## Klebsiella pneumoniae proteome in PaDBS1R1-sensitive cells with and without the peptide and in resistant cells with it

Whole-cell proteins were extracted from Klebsiella pneumoniae grown in LB broth. There were three groups: a strain sensitive to the antimicrobial peptide PaDBS1R1 grown without it, the same sensitive strain grown with 5.8 µmol/L of the peptide, and a PaDBS1R1-resistant strain grown with the same dose. PaDBS1R1 is a synthetic cationic antimicrobial peptide. Gram-negative bacteria often resist such peptides by altering their outer membrane and lipopolysaccharide.

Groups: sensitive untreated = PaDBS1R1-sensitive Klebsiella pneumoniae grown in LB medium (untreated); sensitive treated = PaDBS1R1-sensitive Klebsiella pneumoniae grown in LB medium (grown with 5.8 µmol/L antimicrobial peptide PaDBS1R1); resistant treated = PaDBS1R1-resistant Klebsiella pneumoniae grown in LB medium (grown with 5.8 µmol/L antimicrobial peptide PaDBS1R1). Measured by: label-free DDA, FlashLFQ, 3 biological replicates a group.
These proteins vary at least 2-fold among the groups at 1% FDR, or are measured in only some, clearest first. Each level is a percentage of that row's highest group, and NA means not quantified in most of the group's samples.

gene,description,sensitive untreated,sensitive treated,resistant treated
KPN_02088,Putative ABC transporter periplasmic binding protein,26,3,100
KPN_03892,Cyclic di-GMP-binding protein,4,4,100
KPN_01491,"Putative oxidoreductase, aldo/keto reductase family",4,5,100
KPN_04513,Putative polysaccharide deacetylase,1,1,100
KPN_04471,Putative fimbrial-like protein,6,4,100
KPN_04514,PgaA membrane beta barrel domain-containing protein,4,5,100
KPN_00274,VOC domain-containing protein,8,9,100
KPN_03294,Putative fimbrial protein,71,100,9
KPN_04016,"Putative glycoside hydrolase, family 4",9,11,100
KPN_03856,Putative Mg/Co/Ni transporter MgtE,4,24,100
KPN_04516,HTH luxR-type domain-containing protein,5,9,100
arnC,Undecaprenyl-phosphate 4-deoxy-4-formamido-L-arabinose transferase,8,37,100
dhaB2,Glycerol dehydratase,14,100,7
spy,Periplasmic protein,18,10,100
dhaB3,Glycerol dehydratase,18,100,11
arnB,UDP-4-amino-4-deoxy-L-arabinose--oxoglutarate aminotransferase,14,37,100
KPN_00419,Arc family DNA-binding protein,10,7,100
dhaD,Putative glycerol dehydrogenase,31,100,15
fucI,L-fucose isomerase,11,15,100
gltI,Glutamate/aspartate periplasmic binding protein,41,7,100
astB,N-succinylarginine dihydrolase,60,12,100
dhaB1,Glycerol dehydratase,28,100,17
KPN_04773,Putative porin,10,16,100
KPN_00523,Aminobenzoyl-glutamate utilization protein,13,24,100
arnA,Bifunctional polymyxin resistance protein ArnA,13,24,100
fimC,Periplasmic chaperone,100,68,16
aldB,Aldehyde dehydrogenase B (Lactaldehyde dehydrogenase),20,7,100
KPN_01327,Hcp family type VI secretion system effector,11,11,100
KPN_00560,Putative secretion protein HlyD,11,15,100
KPN_04721,"Puative beta-1,4-xylosidase XynB",10,9,100
xylF,"D-xylose transport protein (ABC superfamily, peri_bind)",6,8,100
arnD,Probable 4-deoxy-4-formamido-L-arabinose-phosphoundecaprenol deformylase ArnD,11,20,100
KPN_00559,"Mg2+ transport ATPase, P-type 1",15,33,100
KPN_03894,Putative ATPase involved in chromosome partitioning,12,16,100
cybC,Cytochrome b(562),73,21,100
KPN_01108,Putative TonB-dependent receptor,100,30,13
fimF,Fimbrial morphology,100,86,16
lpxL,Lipid A biosynthesis lauroyltransferase,20,26,100
KPN_00524,"Putative bacterial extracellular solute-binding protein, family 3",27,18,100
hutH,Histidine ammonia-lyase,47,9,100
fimA,Major type 1 subunit fimbrin (Pilin),60,100,10
tdcC,Threonine/serine transporter TdcC,13,100,17
arnT,Undecaprenyl phosphate-alpha-4-amino-4-deoxy-L-arabinose arabinosyl transferase,12,41,100
KPN_00520,Putative periplasmic binding protein,12,11,100
cysP,Thiosulfate binding protein,54,12,100
KPN_01905,Putative transcriptional regulator (LysR family),39,100,20
dhaL,"Putative dihydroxyacetone kinase, C-terminal domain",40,100,24
KPN_02456,Oxidored_molyb domain-containing protein,37,18,100
KPN_03890,Cellulose synthase operon protein D,12,17,100
KPN_01494,Arginine N-succinyltransferase,70,14,100
hutU,Urocanate hydratase,46,12,100
KPN_01490,Putative transcriptional regulator (LysR family),20,21,100
yejM,Putative phopshatase/sulphatase,76,100,14
glnH,Glutamine ABC transporter periplasmic-binding protein,51,13,100
astE,Succinylglutamate desuccinylase,79,24,100
gabD,"Succinate-semialdehyde dehydrogenase I, NADP-dependent",16,14,100
mgtA,"Mg2+ transport ATPase, P-type 1",18,43,100
cbiK,Sirohydrochlorin cobaltochelatase,27,51,100
yfeC,Putative negative regulator,45,100,24
fimI,Fimbrial protein,79,100,18
orfZ,Glycerol dehyrdratase activator,27,100,21
zraP,Zinc resistance-associated protein,100,17,74
tdcD,Propionate kinase,24,100,20
lsrG,"(4S)-4-hydroxy-5-phosphonooxypentane-2,3-dione isomerase",100,42,19
tktB,Transketolase,100,88,30
dhaK,"Putative dihydroxyacetone kinase, N-terminal domain",43,100,27
KPN_04820,Permease IIC component,43,100,20
KPN_01919,Putative NAD-dependent aldehyde dehydrogenases,29,34,100
KPN_01773,Putative aspartate-semialdehyde dehydrogenase,27,48,100
yjiY,Carbon starvation protein,40,100,19
ycdO,Iron uptake system component EfeO,100,22,50
hfq,RNA-binding protein Hfq,77,100,24
hycE,"Hydrogenase 3, large subunit (Part of FHL complex)",53,100,23
KPN_01320,"Putative metal-dependent phosphohydrolase, HD subdomain",33,47,100
lolA,Outer-membrane lipoprotein carrier protein,90,33,100
putP,Sodium/proline symporter,66,20,100
stpA,DNA-binding protein,31,36,100
hutI,Imidazolonepropionase,75,21,100
KPN_00561,Efflux pump membrane transporter,20,48,100
carA,Carbamoyl-phosphate synthase small chain,79,21,100
orfY,Heme-binding protein,42,100,26
yhbU,Putative collagenase,26,100,70
KPN_00129,Lipoprotein,39,23,100
iscR,HTH-type transcriptional regulator IscR,100,26,40
sitA,Iron transporter: fur regulated,43,24,100
KPN_02090,"Formate dehydrogenase H, selenopolypeptide subunit",89,100,26
dppA,Dipeptide transport protein,59,20,100
carB,Carbamoyl-phosphate synthase large chain,59,22,100
bglA,6-phospho-beta-glucosidase A,31,37,100
KPN_02173,Putative translation initiation inhibitor,100,24,73
argD,Acetylornithine/succinyldiaminopimelate aminotransferase,51,23,100
ynfE,"Putative dimethyl sulfoxide reductase, major subunit",53,100,32
hydN,"Electron transport protein (Formate to hydrogen), Fe-S center",100,89,32
modA,"Molybdate transport protein (ABC superfamily, peri_bind)",92,26,100
hisJ,"Histidine transport protein (ABC superfamily, peri_bind)",55,27,100
KPN_00072,"Transcriptional regulator, LysR family",NA,25,100
hycF,Hydrogenase 4 Fe-S subunit,56,100,26
hycG,Oxidored_q6 domain-containing protein,78,100,28
treB,"PTS family enzyme IIBC, trehalose(Maltose)-specific",28,100,27
pyrB,Aspartate carbamoyltransferase catalytic subunit,100,31,35
ppiA,Peptidyl-prolyl cis-trans isomerase,74,34,100
nupC,Nucleoside permease,37,100,29
KPN_03891,Putative cellulose synthase,49,32,100
KPN_01012,Putative aldehyde dehydrogenase,33,24,100
fsa,Fructose-6-phosphate aldolase,46,100,35
tdcB,Threonine dehydratase,24,100,30
cbiD,Cobalt-precorrin-5B C(1)-methyltransferase,27,63,100
degP,Periplasmic serine endoprotease DegP-like,34,52,100
ackA,Acetate kinase,33,100,42
iolE,Inosose dehydratase,38,100,29
hycB,"Hydrogenase-3, Fe-S subunit (Part of FHL complex)",69,100,31
KPN_04753,Putative LACI-type transcriptional regulator,38,28,100
malT,HTH-type transcriptional regulator MalT,32,37,100
yggG,Peptidase_M48 domain-containing protein,80,100,34
rbsB,D-ribose periplasmic binding protein,87,30,100
celF,"Phospho-beta-glucosidase, NAD(P)-binding (Cellobiose-6-phosphate hydrolase)",40,52,100
KPN_01680,PTS family enzyme IIA/ FPr,63,100,35
phoP,"Response regulator in two-component regulatory system with PhoQ, regulates gene expression at low",34,43,100
dadA,D-amino acid dehydrogenase,81,30,100
cydA,"Cytochrome d terminal oxidase, polypeptide subunit I",39,100,61
cpxP,Periplasmic repressor of cpx regulon by interaction with CpxA,48,30,100
yncE,Putative receptor,100,32,68
dmsA,"Anaerobic dimethyl sulfoxide (DMSO) reductase, subunit A",45,100,40
dppD,"Dipeptide transport protein (ABC superfamily, atp_bind)",81,31,100
lrhA,"NADH dehydrogenase transcriptional regulator, LysR family modulates SprE(RssB) activity",32,43,100
KPN_01744,D-allulose-6-phosphate 3-epimerase,55,100,38
yiaC,Putative acetyltransferase,40,35,100
KPN_02822,"Putative glycoside hydrolase, family 1",53,100,35
dhaM,Putative PTS hybrid protein,44,100,33
KPN_03415,Putative aminotransferase,100,41,48
fadI,3-ketoacyl-CoA thiolase,33,39,100
proP,Low-affinity transport system proline permease II,56,100,35
KPN_01802,Putative pyridoxal-dependent decarboxylase,73,44,100
KPN_04673,Putative carbohydrate kinase,42,100,41
gltS,Sodium/glutamate symporter,93,100,43
hns,DNA-binding protein,97,100,46
hpaE,4-hydroxyphenylacetate catabolism,65,35,100
hypD,Hydrogenase maturation factor,53,100,37
cysN,Sulfate adenylyltransferase subunit 1,72,37,100
KPN_02997,Asp_Arg_Hydrox domain-containing protein,41,42,100
KPN_04676,Putative epimerase/isomerase,50,100,44
KPN_01743,PTS family enzyme IIA/ enzyme IIBC,57,100,38
yggE,Putative actin,68,100,47
KPN_04674,Putative acetolactate synthase large subunit,56,100,45
yjiM,Putative 2-hydroxyglutaryl-CoA dehydratase,39,100,55
KPN_01492,Glutamate dehydrogenase,72,40,100
emrA,Multidrug resistance secretion protein,70,100,46
cysA,Sulfate/thiosulfate import ATP-binding protein CysA,100,43,97
pstS,Phosphate-binding protein PstS,100,41,85
yrbD,"Putative transport protein (ABC superfamily, peri_bind)",43,86,100
KPN_00488,5-hydroxyisourate hydrolase,63,100,46
KPN_02439,Putative sodium:hydrogen antiporter,41,41,100
frdB,Succinate dehydrogenase iron-sulfur subunit,48,100,49
yeiU,Lipid A 1-diphosphate synthase,47,94,100
yliJ,Putative glutathione S-transferase,41,39,100
KPN_04669,AP_endonuc_2 domain-containing protein,58,100,44
dsbA,Thiol:disulfide interchange protein,77,46,100
ugd,UDP-glucose 6-dehydrogenase,44,60,100
katE,Catalase,100,94,40
ybaY,Glycoprotein/polysaccharide metabolism,77,100,48
ftn,Ferritin,44,64,100
cbiG,Uncharacterized protein,43,57,100
glpA,Glycerol-3-phosphate dehydrogenase,49,100,43
cbiA,"Cobyrinate a,c-diamide synthase",44,65,100
cbiC,CbiC domain-containing protein,45,69,100
uxuA,Mannonate dehydratase,100,81,42
dhaT,"1,3-propanediol oxidoreductase",50,100,48
grcA,Autonomous glycyl radical cofactor,46,100,58
KPN_00331,Uncharacterized protein conserved in bacteria,47,45,100
KPN_01588,Universal stress protein,60,43,100
dsbB,Disulfide bond formation protein B,55,100,44
trxC,Putative thioredoxin-like protein,100,46,62
KPN_04670,Putative aldehyde dehydrogenase,60,100,49
KPN_04803,Putative PTS permease,75,100,44
ybeL,Putative alpha helical protein,56,100,47
cobT,Nicotinate-nucleotide--dimethylbenzimidazole phosphoribosyltransferase,46,79,100
garD,Galactarate dehydratase (L-threo-forming),49,51,100
udp,Uridine phosphorylase,57,100,49
betA,Oxygen-dependent choline dehydrogenase,100,48,56
cspA,"Cold shock protein 7.4, transcriptional activator of hns",100,47,64
lpp,Murein lipoprotein,82,100,48
deoB,Phosphopentomutase,84,100,48
KPN_00582,Putative ABC transport system periplasmic binding protein,72,49,100
galF,UDP-glucose pyrophosphorylase,47,74,100
KPN_04511,Putative DSBA oxidoreductase,49,62,100

The arnA, arnB and arnC enzymes peak in the resistant cells. They add 4-amino-4-deoxy-L-arabinose to lipid A, which lowers the negative charge of the outer membrane and is a well-known route to resistance against polymyxin and cationic peptides. The resistant cells also carry more PgaA and a polysaccharide deacetylase, which belong to the poly-N-acetylglucosamine biofilm export system, while the glycerol dehydratase subunits dhaB1–dhaB3 and dhaD peak in sensitive cells exposed to the peptide.